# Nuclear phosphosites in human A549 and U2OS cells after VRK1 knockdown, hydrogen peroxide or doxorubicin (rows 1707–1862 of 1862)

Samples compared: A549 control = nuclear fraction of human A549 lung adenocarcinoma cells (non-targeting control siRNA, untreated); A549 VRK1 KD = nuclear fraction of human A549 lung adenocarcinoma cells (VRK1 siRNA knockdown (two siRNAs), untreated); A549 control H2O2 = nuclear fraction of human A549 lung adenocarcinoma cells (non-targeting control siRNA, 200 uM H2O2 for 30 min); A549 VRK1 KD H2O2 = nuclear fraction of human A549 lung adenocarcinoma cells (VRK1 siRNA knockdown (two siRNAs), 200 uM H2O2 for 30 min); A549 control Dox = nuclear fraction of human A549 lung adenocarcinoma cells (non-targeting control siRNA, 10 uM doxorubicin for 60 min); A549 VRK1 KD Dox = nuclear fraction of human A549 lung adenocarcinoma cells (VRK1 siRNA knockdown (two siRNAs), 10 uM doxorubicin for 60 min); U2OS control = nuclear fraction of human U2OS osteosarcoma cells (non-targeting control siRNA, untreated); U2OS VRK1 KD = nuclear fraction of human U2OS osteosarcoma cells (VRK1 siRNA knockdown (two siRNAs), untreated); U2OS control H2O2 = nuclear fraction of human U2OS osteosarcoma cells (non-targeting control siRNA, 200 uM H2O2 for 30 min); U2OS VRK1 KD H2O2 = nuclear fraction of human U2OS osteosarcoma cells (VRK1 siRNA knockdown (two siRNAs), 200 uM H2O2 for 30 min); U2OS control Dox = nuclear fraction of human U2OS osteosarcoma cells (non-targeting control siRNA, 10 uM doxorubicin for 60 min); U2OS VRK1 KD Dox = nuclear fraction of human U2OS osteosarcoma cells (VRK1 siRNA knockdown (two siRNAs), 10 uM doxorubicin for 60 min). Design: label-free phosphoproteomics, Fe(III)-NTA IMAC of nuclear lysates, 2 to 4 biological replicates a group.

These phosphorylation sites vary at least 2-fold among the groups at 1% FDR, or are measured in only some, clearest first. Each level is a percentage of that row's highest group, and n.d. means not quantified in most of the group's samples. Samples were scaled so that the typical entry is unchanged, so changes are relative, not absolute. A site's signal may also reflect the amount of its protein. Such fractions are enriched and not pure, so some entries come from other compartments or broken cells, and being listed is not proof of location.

Gene name,Residue,Protein id,Name,A549 control,A549 VRK1 KD,A549 control H2O2,A549 VRK1 KD H2O2,A549 control Dox,A549 VRK1 KD Dox,U2OS control,U2OS VRK1 KD,U2OS control H2O2,U2OS VRK1 KD H2O2,U2OS control Dox,U2OS VRK1 KD Dox
SYNM,T598,O15061,Synemin,74,48,100,65,65,69,40,n.d.,35,n.d.,35,n.d.
RBM5,S59,P52756,RNA-binding protein 5,37,46,48,46,43,36,92,100,74,72,72,77
CEBPZ,S34,Q03701,CCAAT/enhancer-binding protein zeta,41,45,51,52,40,47,82,100,69,85,77,76
ZC3H14,S515,Q6PJT7,Zinc finger CCCH domain-containing protein 14,65,56,71,61,58,40,99,100,92,91,83,56
AHNAK,S5841,Q09666,Neuroblast differentiation-associated protein AHNAK,100,32,86,33,79,43,49,39,35,42,59,78
KRI1,S628 and/or S639,Q8N9T8,Protein KRI1 homolog,49,63,60,72,65,73,92,97,97,100,96,98
MYPOP,S202,Q86VE0,"Myb-related transcription factor, partner of profilin",93,89,84,100,60,84,n.d.,n.d.,n.d.,41,51,n.d.
PNISR,S211,Q8TF01,Arginine/serine-rich protein PNISR,50,47,68,52,51,39,100,97,80,77,75,64
CHAMP1,S652,Q96JM3,Chromosome alignment-maintaining phosphoprotein 1,64,n.d.,49,36,36,52,64,n.d.,73,63,85,100
MICALL2,S153,Q8IY33,MICAL-like protein 2,45,49,51,48,62,51,100,79,95,79,78,55
SF3B1,T434,O75533,Splicing factor 3B subunit 1,87,68,82,100,n.d.,n.d.,50,50,79,78,40,n.d.
MED24,S873,O75448,Mediator of RNA polymerase II transcription subunit 24,89,63,79,100,97,97,44,49,39,66,61,83
LMNB1,T5,P20700,Lamin-B1,79,50,39,42,47,60,83,87,65,68,100,97
LMNA,S404,P02545,Prelamin-A/C,50,61,93,83,100,53,41,47,60,58,36,38
MORC2,S725,Q9Y6X9,ATPase MORC2,33,55,51,46,64,71,72,79,82,83,75,100
CCDC86,S80,Q9H6F5,Coiled-coil domain-containing protein 86,80,95,73,100,62,97,45,41,58,58,56,54
TRIM24,T101,O15164,Transcription intermediary factor 1-alpha,n.d.,n.d.,67,n.d.,74,100,n.d.,n.d.,n.d.,n.d.,35,55
ITPRID2,S767,P28290,Protein ITPRID2,87,100,70,97,62,98,52,54,58,46,47,53
LSR,S493,Q86X29,Lipolysis-stimulated lipoprotein receptor,n.d.,n.d.,n.d.,n.d.,33,n.d.,83,98,72,100,83,92
SUDS3,S237,Q9H7L9,Sin3 histone deacetylase corepressor complex component SDS3,53,53,47,53,47,45,86,100,75,83,53,99
RAD23B,S160,P54727,UV excision repair protein RAD23 homolog B,59,48,62,51,42,38,86,92,87,80,83,100
TP53BP1,S1426 and/or S1430,Q12888,TP53-binding protein 1,35,36,43,50,48,66,80,80,71,72,94,100
KNOP1,S185,Q1ED39,Lysine-rich nucleolar protein 1,78,97,n.d.,100,80,75,39,n.d.,39,n.d.,47,46
ATXN2L,S594,Q8WWM7,Ataxin-2-like protein,100,70,73,60,96,83,63,44,38,36,48,51
MACF1,S442,O94854-2,"Microtubule-actin cross-linking factor 1, isoforms 6/7",90,87,71,84,100,98,47,49,52,51,75,79
NUMA1,S1721 and/or S1724,Q14980,Nuclear mitotic apparatus protein 1,66,39,37,39,47,47,39,39,45,54,85,100
KIF23,S902,Q02241,Kinesin-like protein KIF23,43,61,48,55,45,51,87,100,88,96,76,77
RALY,S2,Q9UKM9,RNA-binding protein Raly,52,54,63,63,34,34,55,71,90,100,48,50
ATAD2,S337,Q6PL18,ATPase family AAA domain-containing protein 2,48,n.d.,42,53,46,70,n.d.,n.d.,n.d.,n.d.,100,n.d.
KIF23,S867,Q02241,Kinesin-like protein KIF23,53,54,56,52,43,43,93,86,92,100,94,72
KAT7,S10,O95251,Histone acetyltransferase KAT7,60,62,76,64,65,45,96,79,100,99,52,43
DDX39B,S38,Q13838,Spliceosome RNA helicase DDX39B,53,56,92,78,61,43,82,94,100,91,71,60
SF3B1,T436,O75533,Splicing factor 3B subunit 1,87,76,82,100,n.d.,n.d.,50,50,79,78,40,n.d.
ZNF148,S412,Q9UQR1,Zinc finger protein 148,61,34,42,35,42,48,69,66,70,69,71,100
INO80B,S127 and/or S130,Q9C086,INO80 complex subunit B,46,62,36,54,77,100,76,65,59,60,79,92
FARP2,S439,O94887,"FERM, ARHGEF and pleckstrin domain-containing protein 2",78,64,61,59,100,77,59,n.d.,46,34,56,n.d.
ARNT,S77,P27540,Aryl hydrocarbon receptor nuclear translocator,87,74,100,78,62,62,59,44,46,40,55,41
EPB41L3,S420,Q9Y2J2,Band 4.1-like protein 3,n.d.,n.d.,n.d.,n.d.,n.d.,n.d.,37,76,39,70,69,100
NOP2,S786,P46087,28S rRNA (cytosine(4447)-C(5))-methyltransferase,63,99,83,97,82,100,79,72,64,62,43,36
MAP1S,S640,Q66K74,Microtubule-associated protein 1S,90,71,54,59,65,86,72,69,44,40,100,99
NKAP,S9,Q8N5F7,NF-kappa-B-activating protein,93,98,91,100,98,91,57,48,56,59,62,61
PSMD1,T273,Q99460,26S proteasome non-ATPase regulatory subunit 1,59,94,67,100,44,63,61,81,56,88,84,98
SETD2,S624,Q9BYW2,Histone-lysine N-methyltransferase SETD2,100,87,75,69,62,52,98,87,79,66,43,51
PRRC2C,S878,Q9Y520,Protein PRRC2C,57,71,93,100,72,60,43,42,40,43,42,42
SF3B2,S861,Q13435,Splicing factor 3B subunit 2,41,39,58,42,65,n.d.,76,91,91,90,100,97
SPEN,S1918,Q96T58,Msx2-interacting protein,42,64,59,70,60,65,95,89,89,100,86,96
CTDSPL2,S165,Q05D32,CTD small phosphatase-like protein 2,n.d.,n.d.,35,n.d.,84,54,55,51,40,57,100,80
PRRC2A,T1108,P48634,Protein PRRC2A,100,98,82,92,93,93,47,46,50,48,57,61
ELAVL1,S2,Q15717,ELAV-like protein 1,72,60,64,59,47,41,75,100,91,99,94,90
ZNF185,S465,O15231,Zinc finger protein 185,67,45,62,53,55,53,63,78,70,82,78,100
PATJ,S1212,Q8NI35,InaD-like protein,100,76,61,56,63,43,55,42,52,35,46,36
INCENP,S197,Q9NQS7,Inner centromere protein,43,45,52,68,77,77,69,71,85,100,98,96
CNOT2,S165,Q9NZN8,CCR4-NOT transcription complex subunit 2,77,83,67,71,68,100,47,55,45,48,60,65
PRR12,S1135,Q9ULL5,Proline-rich protein 12,84,87,89,89,100,97,58,50,56,56,69,63
CCNK,S340,O75909,Cyclin-K,93,90,96,85,100,83,63,72,49,49,72,68
SON,S1780 and/or S1782,P18583,Protein SON,62,50,49,61,38,52,81,80,88,100,92,99
ZNF609,S578,O15014,Zinc finger protein 609,67,58,46,45,57,60,71,93,68,71,93,100
CREB1,S128,P16220,Cyclic AMP-responsive element-binding protein 1,47,45,43,n.d.,53,44,75,50,54,36,100,81
ARHGEF11,S1480,O15085,Rho guanine nucleotide exchange factor 11,100,95,77,90,73,90,61,50,58,44,84,65
PARD3,S1335,Q8TEW0,Partitioning defective 3 homolog,52,n.d.,n.d.,n.d.,59,36,100,97,96,86,70,69
KAT6B,S1581,Q8WYB5,Histone acetyltransferase KAT6B,n.d.,n.d.,n.d.,n.d.,40,n.d.,88,100,82,87,86,86
SON,S1783,P18583,Protein SON,62,50,51,61,38,52,81,80,88,100,92,99
POLDIP3,S368,Q9BY77,Polymerase delta-interacting protein 3,54,69,58,62,42,48,86,91,100,94,53,45
ZMYND8,S486,Q9ULU4,MYND-type zinc finger-containing chromatin reader ZMYND8,64,45,40,41,36,46,69,75,70,64,75,100
LMO7,S1510,Q8WWI1,LIM domain only protein 7,n.d.,n.d.,n.d.,n.d.,n.d.,n.d.,67,76,72,100,40,49
JMJD1C,S652,Q15652,Probable JmjC domain-containing histone demethylation protein 2C,45,50,n.d.,n.d.,41,n.d.,88,100,88,90,n.d.,95
BABAM1,S8,Q9NWV8,BRISC and BRCA1-A complex member 1,100,53,46,37,60,50,80,77,60,62,71,76
BRD3,S263,Q15059,Bromodomain-containing protein 3,77,46,86,44,86,41,100,95,86,89,53,77
SYNPO,S525,Q8N3V7,Synaptopodin,69,52,60,54,42,38,100,68,93,70,68,52
ZBTB7A,S549,O95365,Zinc finger and BTB domain-containing protein 7A,79,83,72,80,91,100,51,56,55,49,69,69
LARP4,S583,Q71RC2,La-related protein 4,75,90,67,76,70,100,59,49,45,41,56,55
FUS,S277,P35637,RNA-binding protein FUS,61,43,99,85,74,60,47,49,100,85,72,45
ITPRID2,S869,P28290,Protein ITPRID2,57,77,72,89,53,100,46,41,46,54,50,51
PRRC2A,S1106,P48634,Protein PRRC2A,100,98,82,92,93,93,47,46,50,48,57,61
OFD1,S686,O75665,Centriole and centriolar satellite protein OFD1,87,100,47,85,64,91,n.d.,45,49,41,57,48
AFF4,S180,Q9UHB7,AF4/FMR2 family member 4,42,51,56,56,88,83,65,74,74,77,94,100
RAI1,S1247,Q7Z5J4,Retinoic acid-induced protein 1,38,65,100,82,87,69,n.d.,n.d.,n.d.,n.d.,n.d.,n.d.
ZMYND8,S737,Q9ULU4,MYND-type zinc finger-containing chromatin reader ZMYND8,57,52,57,50,39,46,78,100,87,82,79,83
RNF2,S168,Q99496,E3 ubiquitin-protein ligase RING2,62,54,43,48,45,60,71,83,65,79,83,100
SLC16A1,S483,P53985,Monocarboxylate transporter 1,100,74,55,61,91,90,44,41,39,n.d.,51,n.d.
AAAS,S495,Q9NRG9,Aladin,44,52,60,55,52,48,94,100,80,87,66,52
DNTTIP2,S92,Q5QJE6,Deoxynucleotidyltransferase terminal-interacting protein 2,n.d.,39,n.d.,n.d.,50,61,79,92,86,100,66,75
PPIG,S687,Q13427,Peptidyl-prolyl cis-trans isomerase G,60,40,89,40,78,40,100,68,95,68,79,49
REXO1,S459,Q8N1G1,RNA exonuclease 1 homolog,52,100,67,92,74,81,56,51,46,50,40,49
MORC2,S739 and/or S743,Q9Y6X9,ATPase MORC2,54,47,71,57,100,78,44,41,61,60,78,77
PHF10,S270,Q8WUB8,PHD finger protein 10,52,58,48,57,46,52,74,85,79,81,96,100
PHRF1,S936,Q9P1Y6,PHD and RING finger domain-containing protein 1,74,53,50,42,100,97,47,51,49,47,79,86
RPP30,S251,P78346,Ribonuclease P protein subunit p30,75,96,100,94,83,86,55,58,58,66,48,47
ATF7IP,S673,Q6VMQ6,Activating transcription factor 7-interacting protein 1,100,94,96,88,n.d.,69,37,n.d.,n.d.,n.d.,74,53
BRD4,S1070,O60885,Bromodomain-containing protein 4,64,63,53,61,85,100,56,50,n.d.,45,58,64
RBM10,S719,P98175-4,RNA-binding protein 10,45,48,61,65,56,67,60,48,63,75,97,100
ARHGAP21,S881,Q5T5U3,Rho GTPase-activating protein 21,75,66,98,81,100,88,55,59,59,63,48,61
NCOR2,S149 and/or S152,Q9Y618,Nuclear receptor corepressor 2,40,55,47,46,38,n.d.,100,98,65,81,70,78
CHD8,S1995,Q9HCK8,Chromodomain-helicase-DNA-binding protein 8,47,60,54,47,100,98,65,61,43,40,82,60
ZZZ3,S130 and/or S131 and/or S135,Q8IYH5,ZZ-type zinc finger-containing protein 3,100,53,46,46,42,53,74,92,83,82,76,80
SRRM2,S377,Q9UQ35,Serine/arginine repetitive matrix protein 2,62,100,40,88,47,85,58,58,45,46,42,52
AFDN,S1182,P55196,Afadin,90,62,39,40,65,62,54,59,50,46,85,100
CHD4,S1531 and/or S1535,Q14839,Chromodomain-helicase-DNA-binding protein 4,61,54,45,42,62,70,66,69,70,60,97,100
DCP1A,S142,Q9NPI6,mRNA-decapping enzyme 1A,89,100,59,86,69,88,39,n.d.,n.d.,n.d.,68,57
SPTAN1,S1217,Q13813,"Spectrin alpha chain, non-erythrocytic 1",60,44,49,44,52,47,90,83,84,76,100,93
PLEKHG3,S643,A1L390,Pleckstrin homology domain-containing family G member 3,72,67,55,53,56,44,100,98,67,62,78,66
NCOR1,S2151,O75376,Nuclear receptor corepressor 1,82,100,88,88,81,70,n.d.,54,51,45,48,54
NCOR2,S956,Q9Y618,Nuclear receptor corepressor 2,56,71,47,59,49,54,78,100,76,89,61,80
PRP4K,S36,Q13523,Serine/threonine-protein kinase PRP4 homolog,72,90,95,96,100,74,n.d.,40,57,n.d.,n.d.,n.d.
SRSF8,S161,Q9BRL6,Serine/arginine-rich splicing factor 8,n.d.,40,44,52,41,54,75,86,71,86,100,75
ZMYND8,S24,Q9ULU4,MYND-type zinc finger-containing chromatin reader ZMYND8,53,n.d.,51,n.d.,43,n.d.,86,94,74,98,93,100
SCML2,S511,Q9UQR0,Sex comb on midleg-like protein 2,70,97,79,100,74,88,57,67,52,47,48,53
CTDSPL2,S28,Q05D32,CTD small phosphatase-like protein 2,n.d.,n.d.,65,41,55,46,100,97,87,80,63,55
SAFB,S604,Q15424,Scaffold attachment factor B1,40,56,54,67,50,43,69,85,84,100,64,73
TCF20,S249,Q9UGU0,Transcription factor 20,n.d.,n.d.,n.d.,n.d.,45,42,n.d.,n.d.,n.d.,69,84,100
SON,S1769,P18583,Protein SON,56,47,47,43,45,47,100,99,81,77,83,82
TP53BP1,S1216 and/or S1219,Q12888,TP53-binding protein 1,70,46,85,57,66,54,42,40,79,76,100,90
PLEC,S1435,Q15149,Plectin,44,57,70,63,39,55,73,79,81,100,73,69
ZMYND8,T746,Q9ULU4,MYND-type zinc finger-containing chromatin reader ZMYND8,65,57,45,53,50,51,84,94,65,67,81,100
SENP1,S57,Q9P0U3,Sentrin-specific protease 1,n.d.,n.d.,39,40,54,45,66,92,58,100,n.d.,70
NSMCE4A,S61 and/or S63,Q9NXX6,Non-structural maintenance of chromosomes element 4 homolog A,48,54,42,45,56,81,81,90,69,74,100,93
AHNAK,S5731,Q09666,Neuroblast differentiation-associated protein AHNAK,100,55,94,43,72,45,73,70,49,57,88,95
ZMYND8,S756,Q9ULU4,MYND-type zinc finger-containing chromatin reader ZMYND8,70,66,60,60,45,63,89,100,83,93,87,97
HNRNPA3,S358,P51991,Heterogeneous nuclear ribonucleoprotein A3,66,60,77,66,62,45,84,87,86,100,72,75
NUP153,S320,P49790,Nuclear pore complex protein Nup153,61,51,70,58,47,45,89,100,85,81,95,93
PEAK1,S1217,Q9H792,Inactive tyrosine-protein kinase PEAK1,62,60,42,43,58,57,81,78,83,93,100,92
PPIG,S717,Q13427,Peptidyl-prolyl cis-trans isomerase G,61,43,84,50,100,48,80,51,87,78,67,50
NOC2L,S49 and/or S56,Q9Y3T9,Nucleolar complex protein 2 homolog,58,100,53,89,51,87,70,75,55,70,45,53
ZNF185,T154,O15231,Zinc finger protein 185,59,47,51,50,49,52,79,95,84,84,82,100
CTNND1,S47,O60716,Catenin delta-1,100,72,61,62,83,74,49,56,44,48,45,50
PHRF1,S948,Q9P1Y6,PHD and RING finger domain-containing protein 1,74,53,50,42,100,97,54,51,49,45,79,86
NCOR2,S2054,Q9Y618,Nuclear receptor corepressor 2,54,63,61,55,42,44,86,100,77,86,58,62
SNIP1,S54,Q8TAD8,Smad nuclear-interacting protein 1,48,57,55,60,57,59,90,92,77,100,88,92
RRAS,S201,P10301,Ras-related protein R-Ras,68,78,62,78,84,100,46,62,48,58,55,61
POM121C,S373,A8CG34,Nuclear envelope pore membrane protein POM 121C,91,100,68,86,85,98,48,54,53,59,57,56
KANSL1,S827,Q7Z3B3,KAT8 regulatory NSL complex subunit 1,57,44,69,57,69,47,71,100,81,98,83,84
RRP8,S62 and/or S64,O43159,Ribosomal RNA-processing protein 8,70,95,100,98,85,80,70,69,57,54,55,43
ZMYM4,S122,Q5VZL5,Zinc finger MYM-type protein 4,65,52,58,54,56,49,76,83,90,100,81,85
NOL12,S134,Q9UGY1,Nucleolar protein 12,63,95,74,100,80,86,48,48,49,56,57,59
SPTBN1,S2164,Q01082,"Spectrin beta chain, non-erythrocytic 1",100,77,71,72,82,79,55,51,50,46,65,54
RBMX,S329,P38159,"RNA-binding motif protein, X chromosome",n.d.,n.d.,50,n.d.,n.d.,n.d.,47,53,100,96,n.d.,n.d.
ZNF638,S128,Q14966,Zinc finger protein 638,n.d.,66,58,50,48,47,85,98,100,87,64,59
RIF1,S1162,Q5UIP0,Telomere-associated protein RIF1,67,57,67,47,46,50,100,89,82,74,61,55
PRRC2B,S556,Q5JSZ5,Protein PRRC2B,96,95,77,92,97,100,n.d.,n.d.,n.d.,n.d.,56,44
ZNF185,T158,O15231,Zinc finger protein 185,100,64,71,60,58,58,50,44,50,46,72,77
LIMA1,S15,Q9UHB6,LIM domain and actin-binding protein 1,45,48,n.d.,57,82,100,n.d.,n.d.,n.d.,n.d.,n.d.,n.d.
ARL6IP6,S80,Q8N6S5,ADP-ribosylation factor-like protein 6-interacting protein 6,n.d.,n.d.,n.d.,47,n.d.,n.d.,95,89,93,100,90,72
KDM5A,S1488,P29375,Lysine-specific demethylase 5A,n.d.,n.d.,76,n.d.,50,n.d.,100,87,93,60,n.d.,n.d.
BCLAF1,S397 and/or T402,Q9NYF8,Bcl-2-associated transcription factor 1,81,81,98,100,88,93,50,47,72,74,78,78
PRRC2C,S2013,Q9Y520,Protein PRRC2C,73,82,90,84,73,100,69,53,50,47,68,73
VASH2,S272,Q86V25,Tubulinyl-Tyr carboxypeptidase 2,95,99,76,100,50,74,67,73,91,99,67,82
CDK12,S681 and/or S685,Q9NYV4,Cyclin-dependent kinase 12,69,88,67,75,74,100,57,57,47,52,75,78
CBX8,S311,Q9HC52,Chromobox protein homolog 8,89,99,96,100,86,75,56,54,58,62,50,49
CTR9,T925,Q6PD62,RNA polymerase-associated protein CTR9 homolog,80,82,66,70,84,100,53,49,57,52,61,61
MBD3,S85,O95983,Methyl-CpG-binding domain protein 3,62,47,81,56,100,68,70,63,84,87,90,83
ZNF639,S60,Q9UID6,Zinc finger protein 639,81,69,60,60,48,50,100,99,73,82,96,95
RBMX,S332,P38159,"RNA-binding motif protein, X chromosome",n.d.,n.d.,51,n.d.,n.d.,n.d.,48,54,92,100,n.d.,n.d.
SRRM1,S715,Q8IYB3,Serine/arginine repetitive matrix protein 1,62,70,76,80,63,57,85,100,84,94,64,50
TP53BP1,S1759,Q12888,TP53-binding protein 1,69,67,68,75,95,100,59,57,52,49,100,65
PUM1,S709,Q14671,Pumilio homolog 1,57,65,49,58,83,79,68,73,62,61,95,100
TP53BP1,S1758,Q12888,TP53-binding protein 1,69,67,68,75,95,100,59,57,52,49,100,70